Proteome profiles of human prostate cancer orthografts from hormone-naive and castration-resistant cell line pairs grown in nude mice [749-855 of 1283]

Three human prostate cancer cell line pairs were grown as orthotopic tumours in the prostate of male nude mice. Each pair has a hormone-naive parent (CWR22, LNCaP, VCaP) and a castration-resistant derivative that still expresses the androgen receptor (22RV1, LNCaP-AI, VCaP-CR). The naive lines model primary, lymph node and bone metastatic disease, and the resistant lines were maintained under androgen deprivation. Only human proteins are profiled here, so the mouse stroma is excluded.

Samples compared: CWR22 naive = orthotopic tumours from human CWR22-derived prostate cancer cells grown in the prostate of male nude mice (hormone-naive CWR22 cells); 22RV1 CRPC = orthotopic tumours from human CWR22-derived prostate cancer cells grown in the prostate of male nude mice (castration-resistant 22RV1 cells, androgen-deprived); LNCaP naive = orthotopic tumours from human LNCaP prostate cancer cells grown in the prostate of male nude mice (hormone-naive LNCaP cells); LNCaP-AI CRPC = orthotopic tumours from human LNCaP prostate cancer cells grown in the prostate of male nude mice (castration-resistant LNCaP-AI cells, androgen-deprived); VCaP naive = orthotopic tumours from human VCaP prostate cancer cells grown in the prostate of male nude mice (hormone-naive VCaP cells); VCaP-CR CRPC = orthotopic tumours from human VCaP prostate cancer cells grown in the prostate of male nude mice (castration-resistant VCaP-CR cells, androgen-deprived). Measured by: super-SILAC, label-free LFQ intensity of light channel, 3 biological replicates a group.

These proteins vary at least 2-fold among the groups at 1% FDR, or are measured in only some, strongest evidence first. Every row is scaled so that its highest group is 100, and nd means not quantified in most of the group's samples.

L-2-hydroxyglutarate dehydrogenase, mitochondrial (L2HGDH): CWR22 naive = 100, 22RV1 CRPC = 60, LNCaP naive = 23, LNCaP-AI CRPC = 41, VCaP naive = 24, VCaP-CR CRPC = 37; Flap endonuclease 1 (FEN1): CWR22 naive = 100, 22RV1 CRPC = 63, LNCaP naive = 28, LNCaP-AI CRPC = 51, VCaP naive = 47, VCaP-CR CRPC = 29; Uridine 5'-monophosphate synthase (UMPS): CWR22 naive = 60, 22RV1 CRPC = 100, LNCaP naive = 38, LNCaP-AI CRPC = 34, VCaP naive = 86, VCaP-CR CRPC = 55; Protein FAM98A (FAM98A): CWR22 naive = nd, 22RV1 CRPC = nd, LNCaP naive = 100, LNCaP-AI CRPC = nd, VCaP naive = 18, VCaP-CR CRPC = 24; Beta-glucuronidase (GUSB): CWR22 naive = 43, 22RV1 CRPC = 36, LNCaP naive = 77, LNCaP-AI CRPC = 100, VCaP naive = 66, VCaP-CR CRPC = 41; Calreticulin (CALR): CWR22 naive = 74, 22RV1 CRPC = 72, LNCaP naive = 44, LNCaP-AI CRPC = 100, VCaP naive = 79, VCaP-CR CRPC = 37; DNA (cytosine-5)-methyltransferase 1 (DNMT1): CWR22 naive = 100, 22RV1 CRPC = 90, LNCaP naive = 53, LNCaP-AI CRPC = 87, VCaP naive = 41, VCaP-CR CRPC = 29; Tripeptidyl-peptidase 1 (TPP1): CWR22 naive = 28, 22RV1 CRPC = 35, LNCaP naive = 100, LNCaP-AI CRPC = 98, VCaP naive = 42, VCaP-CR CRPC = 46; DNA damage-binding protein 2 (DDB2): CWR22 naive = 47, 22RV1 CRPC = 34, LNCaP naive = 36, LNCaP-AI CRPC = 100, VCaP naive = nd, VCaP-CR CRPC = nd; Vasodilator-stimulated phosphoprotein (VASP): CWR22 naive = 100, 22RV1 CRPC = 33, LNCaP naive = 29, LNCaP-AI CRPC = 21, VCaP naive = 43, VCaP-CR CRPC = 28; Protein Hook homolog 2 (HOOK2): CWR22 naive = 37, 22RV1 CRPC = 27, LNCaP naive = 100, LNCaP-AI CRPC = 54, VCaP naive = 29, VCaP-CR CRPC = 34; Sodium/potassium-transporting ATPase subunit beta-3 (ATP1B3): CWR22 naive = 29, 22RV1 CRPC = 35, LNCaP naive = 100, LNCaP-AI CRPC = 41, VCaP naive = 52, VCaP-CR CRPC = 60; Nuclear pore membrane glycoprotein 210 (NUP210): CWR22 naive = 72, 22RV1 CRPC = 100, LNCaP naive = 45, LNCaP-AI CRPC = 42, VCaP naive = 51, VCaP-CR CRPC = 39; N-acylethanolamine-hydrolyzing acid amidase (NAAA): CWR22 naive = 42, 22RV1 CRPC = 22, LNCaP naive = 100, LNCaP-AI CRPC = 44, VCaP naive = 36, VCaP-CR CRPC = 41; Diphosphomevalonate decarboxylase (MVD): CWR22 naive = 100, 22RV1 CRPC = 87, LNCaP naive = nd, LNCaP-AI CRPC = 34, VCaP naive = 40, VCaP-CR CRPC = 20; Bleomycin hydrolase (BLMH): CWR22 naive = 41, 22RV1 CRPC = 35, LNCaP naive = 28, LNCaP-AI CRPC = 47, VCaP naive = 49, VCaP-CR CRPC = 100; 3'(2'),5'-bisphosphate nucleotidase 1 (BPNT1): CWR22 naive = 37, 22RV1 CRPC = 32, LNCaP naive = 100, LNCaP-AI CRPC = 21, VCaP naive = 28, VCaP-CR CRPC = 43; Small ribosomal subunit protein mS34 (MRPS34): CWR22 naive = 77, 22RV1 CRPC = 71, LNCaP naive = 71, LNCaP-AI CRPC = 100, VCaP naive = 29, VCaP-CR CRPC = 35; Interferon regulatory factor 3 (IRF3): CWR22 naive = 83, 22RV1 CRPC = 100, LNCaP naive = 48, LNCaP-AI CRPC = 37, VCaP naive = 22, VCaP-CR CRPC = 23; Ribosome biogenesis protein SLX9 homolog (SLX9): CWR22 naive = 24, 22RV1 CRPC = 20, LNCaP naive = 30, LNCaP-AI CRPC = 30, VCaP naive = 59, VCaP-CR CRPC = 100; Tetratricopeptide repeat protein 1 (TTC1): CWR22 naive = 47, 22RV1 CRPC = 36, LNCaP naive = nd, LNCaP-AI CRPC = 100, VCaP naive = 21, VCaP-CR CRPC = 33; Mitoguardin 1 (MIGA1): CWR22 naive = nd, 22RV1 CRPC = nd, LNCaP naive = 100, LNCaP-AI CRPC = nd, VCaP naive = 20, VCaP-CR CRPC = 34.
Mitochondrial import inner membrane translocase subunit TIM44 (TIMM44): CWR22 naive = 79, 22RV1 CRPC = 76, LNCaP naive = 82, LNCaP-AI CRPC = 100, VCaP naive = 33, VCaP-CR CRPC = 31; Early endosome antigen 1 (EEA1): CWR22 naive = 93, 22RV1 CRPC = 59, LNCaP naive = 100, LNCaP-AI CRPC = 74, VCaP naive = 37, VCaP-CR CRPC = 52; Porphobilinogen deaminase (HMBS): CWR22 naive = 36, 22RV1 CRPC = 52, LNCaP naive = 61, LNCaP-AI CRPC = 100, VCaP naive = 32, VCaP-CR CRPC = 49; Nuclear factor NF-kappa-B p105 subunit (NFKB1): CWR22 naive = 33, 22RV1 CRPC = 21, LNCaP naive = 42, LNCaP-AI CRPC = 35, VCaP naive = 100, VCaP-CR CRPC = 45; Mitochondrial enolase superfamily member 1 (ENOSF1): CWR22 naive = 23, 22RV1 CRPC = 65, LNCaP naive = 52, LNCaP-AI CRPC = 26, VCaP naive = 52, VCaP-CR CRPC = 100; Tudor and KH domain-containing protein (TDRKH): CWR22 naive = 31, 22RV1 CRPC = 41, LNCaP naive = 35, LNCaP-AI CRPC = 72, VCaP naive = 54, VCaP-CR CRPC = 100; Ataxin-10 (ATXN10): CWR22 naive = 59, 22RV1 CRPC = 100, LNCaP naive = 88, LNCaP-AI CRPC = 95, VCaP naive = 49, VCaP-CR CRPC = 34; General transcription factor IIE subunit 1 (GTF2E1): CWR22 naive = 62, 22RV1 CRPC = 100, LNCaP naive = 78, LNCaP-AI CRPC = 68, VCaP naive = 20, VCaP-CR CRPC = 24; ATP-binding cassette sub-family F member 1 (ABCF1): CWR22 naive = 31, 22RV1 CRPC = 58, LNCaP naive = 47, LNCaP-AI CRPC = 77, VCaP naive = 90, VCaP-CR CRPC = 100; Endoplasmin (HSP90B1): CWR22 naive = 80, 22RV1 CRPC = 100, LNCaP naive = 37, LNCaP-AI CRPC = 100, VCaP naive = 82, VCaP-CR CRPC = 40; Heme A synthase COX15 (COX15): CWR22 naive = 33, 22RV1 CRPC = 100, LNCaP naive = nd, LNCaP-AI CRPC = nd, VCaP naive = nd, VCaP-CR CRPC = nd; Large ribosomal subunit protein uL10m (MRPL10): CWR22 naive = 87, 22RV1 CRPC = 55, LNCaP naive = 34, LNCaP-AI CRPC = 100, VCaP naive = 23, VCaP-CR CRPC = 43; Protein ERGIC-53 (LMAN1): CWR22 naive = 34, 22RV1 CRPC = 50, LNCaP naive = 100, LNCaP-AI CRPC = 58, VCaP naive = 65, VCaP-CR CRPC = 47; Wings apart-like protein homolog (WAPL): CWR22 naive = 38, 22RV1 CRPC = 45, LNCaP naive = 25, LNCaP-AI CRPC = 31, VCaP naive = 60, VCaP-CR CRPC = 100; Ganglioside GM2 activator (GM2A): CWR22 naive = 19, 22RV1 CRPC = 28, LNCaP naive = 92, LNCaP-AI CRPC = 100, VCaP naive = 72, VCaP-CR CRPC = 80; Trifunctional enzyme subunit alpha, mitochondrial (HADHA): CWR22 naive = 100, 22RV1 CRPC = 74, LNCaP naive = 35, LNCaP-AI CRPC = 78, VCaP naive = 63, VCaP-CR CRPC = 64; G-rich sequence factor 1 (GRSF1): CWR22 naive = 69, 22RV1 CRPC = 80, LNCaP naive = 48, LNCaP-AI CRPC = 100, VCaP naive = 28, VCaP-CR CRPC = 31; Histone deacetylase complex subunit SAP30 (SAP30): CWR22 naive = 38, 22RV1 CRPC = 24, LNCaP naive = nd, LNCaP-AI CRPC = nd, VCaP naive = 100, VCaP-CR CRPC = 46; Succinate dehydrogenase [ubiquinone] iron-sulfur subunit, mitochondrial (SDHB): CWR22 naive = 100, 22RV1 CRPC = 68, LNCaP naive = 38, LNCaP-AI CRPC = 35, VCaP naive = 54, VCaP-CR CRPC = 56; Methyltransferase-like 26 (METTL26): CWR22 naive = 27, 22RV1 CRPC = 38, LNCaP naive = 100, LNCaP-AI CRPC = 35, VCaP naive = 33, VCaP-CR CRPC = 35; Protein PAXX (PAXX): CWR22 naive = 53, 22RV1 CRPC = 50, LNCaP naive = 31, LNCaP-AI CRPC = 56, VCaP naive = 80, VCaP-CR CRPC = 100; RNA-binding protein 47 (RBM47): CWR22 naive = 48, 22RV1 CRPC = 100, LNCaP naive = 40, LNCaP-AI CRPC = 30, VCaP naive = 29, VCaP-CR CRPC = 37.
SUN domain-containing protein 2 (SUN2): CWR22 naive = 100, 22RV1 CRPC = 37, LNCaP naive = 48, LNCaP-AI CRPC = 26, VCaP naive = 49, VCaP-CR CRPC = 58; Echinoderm microtubule-associated protein-like 4 (EML4): CWR22 naive = 26, 22RV1 CRPC = 31, LNCaP naive = nd, LNCaP-AI CRPC = 40, VCaP naive = 100, VCaP-CR CRPC = 92; RILP-like protein 1 (RILPL1): CWR22 naive = nd, 22RV1 CRPC = 100, LNCaP naive = nd, LNCaP-AI CRPC = 21, VCaP naive = nd, VCaP-CR CRPC = nd; GDH/6PGL endoplasmic bifunctional protein (H6PD): CWR22 naive = 23, 22RV1 CRPC = 34, LNCaP naive = 57, LNCaP-AI CRPC = 100, VCaP naive = 20, VCaP-CR CRPC = 27; Copper transport protein ATOX1 (ATOX1): CWR22 naive = 32, 22RV1 CRPC = 31, LNCaP naive = 63, LNCaP-AI CRPC = 100, VCaP naive = 26, VCaP-CR CRPC = 57; PEST proteolytic signal-containing nuclear protein (PCNP): CWR22 naive = nd, 22RV1 CRPC = nd, LNCaP naive = 38, LNCaP-AI CRPC = nd, VCaP naive = 26, VCaP-CR CRPC = 100; Alpha-enolase (ENO1): CWR22 naive = 35, 22RV1 CRPC = 42, LNCaP naive = 84, LNCaP-AI CRPC = 51, VCaP naive = 100, VCaP-CR CRPC = 87; Peroxiredoxin-1 (PRDX1): CWR22 naive = 37, 22RV1 CRPC = 48, LNCaP naive = 71, LNCaP-AI CRPC = 100, VCaP naive = 35, VCaP-CR CRPC = 39; Alcohol dehydrogenase class-3 (ADH5): CWR22 naive = 100, 22RV1 CRPC = 70, LNCaP naive = 48, LNCaP-AI CRPC = 35, VCaP naive = 55, VCaP-CR CRPC = 85; Ornithine aminotransferase, mitochondrial (OAT): CWR22 naive = 100, 22RV1 CRPC = 26, LNCaP naive = nd, LNCaP-AI CRPC = nd, VCaP naive = nd, VCaP-CR CRPC = nd; Large ribosomal subunit protein uL22m (MRPL22): CWR22 naive = 64, 22RV1 CRPC = 77, LNCaP naive = 49, LNCaP-AI CRPC = 100, VCaP naive = 21, VCaP-CR CRPC = nd; Calmin (CLMN): CWR22 naive = 100, 22RV1 CRPC = 68, LNCaP naive = nd, LNCaP-AI CRPC = 26, VCaP naive = 19, VCaP-CR CRPC = 23; Cytochrome b-c1 complex subunit 9 (UQCR10): CWR22 naive = 63, 22RV1 CRPC = 100, LNCaP naive = 26, LNCaP-AI CRPC = 47, VCaP naive = 78, VCaP-CR CRPC = 58; Secretory carrier-associated membrane protein 3 (SCAMP3): CWR22 naive = 100, 22RV1 CRPC = 67, LNCaP naive = 52, LNCaP-AI CRPC = 68, VCaP naive = 35, VCaP-CR CRPC = 39; Ribosomal RNA processing protein 1 homolog A (RRP1): CWR22 naive = 31, 22RV1 CRPC = 44, LNCaP naive = 38, LNCaP-AI CRPC = 51, VCaP naive = 100, VCaP-CR CRPC = 83; Glycine--tRNA ligase (GARS1): CWR22 naive = 66, 22RV1 CRPC = 69, LNCaP naive = 46, LNCaP-AI CRPC = 100, VCaP naive = 41, VCaP-CR CRPC = 33; Tissue factor pathway inhibitor (TFPI): CWR22 naive = 24, 22RV1 CRPC = 21, LNCaP naive = nd, LNCaP-AI CRPC = 100, VCaP naive = nd, VCaP-CR CRPC = nd; Interferon-induced, double-stranded RNA-activated protein kinase (EIF2AK2): CWR22 naive = 54, 22RV1 CRPC = 58, LNCaP naive = 47, LNCaP-AI CRPC = 40, VCaP naive = 94, VCaP-CR CRPC = 100; RUS family member 1 (RUSF1): CWR22 naive = 75, 22RV1 CRPC = 68, LNCaP naive = 98, LNCaP-AI CRPC = 100, VCaP naive = 50, VCaP-CR CRPC = 30; N-sulphoglucosamine sulphohydrolase (SGSH): CWR22 naive = 34, 22RV1 CRPC = 29, LNCaP naive = 64, LNCaP-AI CRPC = 60, VCaP naive = 75, VCaP-CR CRPC = 100; DNA-directed RNA polymerase I subunit RPA43 (POLR1F): CWR22 naive = 100, 22RV1 CRPC = 71, LNCaP naive = 20, LNCaP-AI CRPC = nd, VCaP naive = 30, VCaP-CR CRPC = 22; WD repeat-containing protein 55 (WDR55): CWR22 naive = 29, 22RV1 CRPC = 29, LNCaP naive = 100, LNCaP-AI CRPC = 46, VCaP naive = 25, VCaP-CR CRPC = 37.
Disco-interacting protein 2 homolog A (DIP2A): CWR22 naive = nd, 22RV1 CRPC = 23, LNCaP naive = nd, LNCaP-AI CRPC = nd, VCaP naive = 76, VCaP-CR CRPC = 100; Neutral amino acid transporter A (SLC1A4): CWR22 naive = 100, 22RV1 CRPC = 99, LNCaP naive = nd, LNCaP-AI CRPC = 44, VCaP naive = 23, VCaP-CR CRPC = nd; Enoyl-CoA delta isomerase 1, mitochondrial (ECI1): CWR22 naive = 76, 22RV1 CRPC = 62, LNCaP naive = 100, LNCaP-AI CRPC = 72, VCaP naive = 42, VCaP-CR CRPC = 35; Arginine--tRNA ligase, cytoplasmic (RARS1): CWR22 naive = 97, 22RV1 CRPC = 100, LNCaP naive = 73, LNCaP-AI CRPC = 52, VCaP naive = 27, VCaP-CR CRPC = 34; Creatine kinase U-type, mitochondrial (CKMT1A): CWR22 naive = 100, 22RV1 CRPC = 36, LNCaP naive = 30, LNCaP-AI CRPC = 58, VCaP naive = 58, VCaP-CR CRPC = 66; Conserved oligomeric Golgi complex subunit 5 (COG5): CWR22 naive = 100, 22RV1 CRPC = 74, LNCaP naive = 80, LNCaP-AI CRPC = 30, VCaP naive = 76, VCaP-CR CRPC = 70; Large ribosomal subunit protein eL29 (RPL29): CWR22 naive = 27, 22RV1 CRPC = 43, LNCaP naive = 57, LNCaP-AI CRPC = 35, VCaP naive = 53, VCaP-CR CRPC = 100; Serine/threonine-protein kinase 3 (STK3): CWR22 naive = 24, 22RV1 CRPC = 43, LNCaP naive = 27, LNCaP-AI CRPC = 100, VCaP naive = 35, VCaP-CR CRPC = 41; NADH dehydrogenase [ubiquinone] 1 alpha subcomplex subunit 6 (NDUFA6): CWR22 naive = 79, 22RV1 CRPC = 52, LNCaP naive = 100, LNCaP-AI CRPC = 79, VCaP naive = 81, VCaP-CR CRPC = 30; Hepatoma-derived growth factor (HDGF): CWR22 naive = nd, 22RV1 CRPC = nd, LNCaP naive = 14, LNCaP-AI CRPC = nd, VCaP naive = 100, VCaP-CR CRPC = 100; Haloacid dehalogenase-like hydrolase domain-containing protein 2 (HDHD2): CWR22 naive = 21, 22RV1 CRPC = 40, LNCaP naive = 28, LNCaP-AI CRPC = 32, VCaP naive = 31, VCaP-CR CRPC = 100; Telomeric repeat-binding factor 2-interacting protein 1 (TERF2IP): CWR22 naive = 52, 22RV1 CRPC = 72, LNCaP naive = 76, LNCaP-AI CRPC = 100, VCaP naive = 34, VCaP-CR CRPC = 26; LIM domain-containing protein 1 (LIMD1): CWR22 naive = 83, 22RV1 CRPC = 51, LNCaP naive = 59, LNCaP-AI CRPC = 26, VCaP naive = 74, VCaP-CR CRPC = 100; Adenylate kinase 4, mitochondrial (AK4): CWR22 naive = 82, 22RV1 CRPC = 34, LNCaP naive = 65, LNCaP-AI CRPC = 100, VCaP naive = 44, VCaP-CR CRPC = 33; Insulin-degrading enzyme (IDE): CWR22 naive = 33, 22RV1 CRPC = 33, LNCaP naive = 100, LNCaP-AI CRPC = 72, VCaP naive = 39, VCaP-CR CRPC = 50; Ubiquitin conjugation factor E4 A (UBE4A): CWR22 naive = 59, 22RV1 CRPC = 29, LNCaP naive = 45, LNCaP-AI CRPC = 100, VCaP naive = 62, VCaP-CR CRPC = 50; Cell division cycle 5-like protein (CDC5L): CWR22 naive = 39, 22RV1 CRPC = 70, LNCaP naive = 32, LNCaP-AI CRPC = 31, VCaP naive = 100, VCaP-CR CRPC = 99; Glutaredoxin-3 (GLRX3): CWR22 naive = 48, 22RV1 CRPC = 43, LNCaP naive = 100, LNCaP-AI CRPC = 57, VCaP naive = 29, VCaP-CR CRPC = 27; Migration and invasion enhancer 1 (MIEN1): CWR22 naive = 100, 22RV1 CRPC = 57, LNCaP naive = 42, LNCaP-AI CRPC = 86, VCaP naive = 27, VCaP-CR CRPC = 25; Pre-mRNA-processing factor 39 (PRPF39): CWR22 naive = 47, 22RV1 CRPC = 69, LNCaP naive = 30, LNCaP-AI CRPC = 28, VCaP naive = 77, VCaP-CR CRPC = 100; Acyl-coenzyme A thioesterase 13 (ACOT13): CWR22 naive = 31, 22RV1 CRPC = 38, LNCaP naive = 45, LNCaP-AI CRPC = 80, VCaP naive = 100, VCaP-CR CRPC = 65; Sideroflexin-1 (SFXN1): CWR22 naive = 69, 22RV1 CRPC = 71, LNCaP naive = 100, LNCaP-AI CRPC = 79, VCaP naive = 36, VCaP-CR CRPC = 32.
Reticulon-1 (RTN1): CWR22 naive = 43, 22RV1 CRPC = 26, LNCaP naive = 100, LNCaP-AI CRPC = 50, VCaP naive = 21, VCaP-CR CRPC = 56; Carboxypeptidase D (CPD): CWR22 naive = 37, 22RV1 CRPC = 36, LNCaP naive = 55, LNCaP-AI CRPC = 39, VCaP naive = 100, VCaP-CR CRPC = 85; Queuosine 5'-phosphate N-glycosylase/hydrolase (QNG1): CWR22 naive = 69, 22RV1 CRPC = 100, LNCaP naive = 35, LNCaP-AI CRPC = 26, VCaP naive = 55, VCaP-CR CRPC = 55; Protein disulfide-isomerase (P4HB): CWR22 naive = 42, 22RV1 CRPC = 56, LNCaP naive = 70, LNCaP-AI CRPC = 98, VCaP naive = 100, VCaP-CR CRPC = 51; 4-trimethylaminobutyraldehyde dehydrogenase (ALDH9A1): CWR22 naive = 73, 22RV1 CRPC = 100, LNCaP naive = 47, LNCaP-AI CRPC = 42, VCaP naive = 46, VCaP-CR CRPC = 33; Surfeit locus protein 2 (SURF2): CWR22 naive = 37, 22RV1 CRPC = 39, LNCaP naive = 29, LNCaP-AI CRPC = 38, VCaP naive = 100, VCaP-CR CRPC = 97; Hexokinase-1 (HK1): CWR22 naive = 100, 22RV1 CRPC = 38, LNCaP naive = 58, LNCaP-AI CRPC = 65, VCaP naive = 99, VCaP-CR CRPC = 94; Sigma non-opioid intracellular receptor 1 (SIGMAR1): CWR22 naive = 84, 22RV1 CRPC = 100, LNCaP naive = 47, LNCaP-AI CRPC = 53, VCaP naive = 31, VCaP-CR CRPC = 23; HCLS1-associated protein X-1 (HAX1): CWR22 naive = 100, 22RV1 CRPC = 66, LNCaP naive = 55, LNCaP-AI CRPC = 83, VCaP naive = 27, VCaP-CR CRPC = 31; Integrin alpha-2 (ITGA2): CWR22 naive = 100, 22RV1 CRPC = 74, LNCaP naive = nd, LNCaP-AI CRPC = 36, VCaP naive = nd, VCaP-CR CRPC = 30; FERM, ARHGEF and pleckstrin domain-containing protein 1 (FARP1): CWR22 naive = nd, 22RV1 CRPC = 46, LNCaP naive = nd, LNCaP-AI CRPC = nd, VCaP naive = 35, VCaP-CR CRPC = 100; Methionine--tRNA ligase, cytoplasmic (MARS1): CWR22 naive = 91, 22RV1 CRPC = 84, LNCaP naive = 100, LNCaP-AI CRPC = 82, VCaP naive = 43, VCaP-CR CRPC = 42; Zinc finger protein 37 homolog (ZFP37): CWR22 naive = 26, 22RV1 CRPC = 30, LNCaP naive = 37, LNCaP-AI CRPC = nd, VCaP naive = 100, VCaP-CR CRPC = 93; General transcription factor 3C polypeptide 2 (GTF3C2): CWR22 naive = 85, 22RV1 CRPC = 100, LNCaP naive = 30, LNCaP-AI CRPC = 45, VCaP naive = 81, VCaP-CR CRPC = 74; HBS1-like protein (HBS1L): CWR22 naive = 76, 22RV1 CRPC = 100, LNCaP naive = 43, LNCaP-AI CRPC = 86, VCaP naive = 34, VCaP-CR CRPC = 30; 5-cytosine rRNA methyltransferase NSUN4 (NSUN4): CWR22 naive = 100, 22RV1 CRPC = 23, LNCaP naive = 66, LNCaP-AI CRPC = 76, VCaP naive = 57, VCaP-CR CRPC = 95; Growth hormone-inducible transmembrane protein (GHITM): CWR22 naive = 100, 22RV1 CRPC = 63, LNCaP naive = 48, LNCaP-AI CRPC = 71, VCaP naive = 33, VCaP-CR CRPC = 27; Transmembrane protease serine 2 (TMPRSS2): CWR22 naive = 73, 22RV1 CRPC = 71, LNCaP naive = 100, LNCaP-AI CRPC = 22, VCaP naive = 64, VCaP-CR CRPC = 89; Phosphoserine phosphatase (PSPH): CWR22 naive = 33, 22RV1 CRPC = 48, LNCaP naive = 76, LNCaP-AI CRPC = 100, VCaP naive = 52, VCaP-CR CRPC = 36.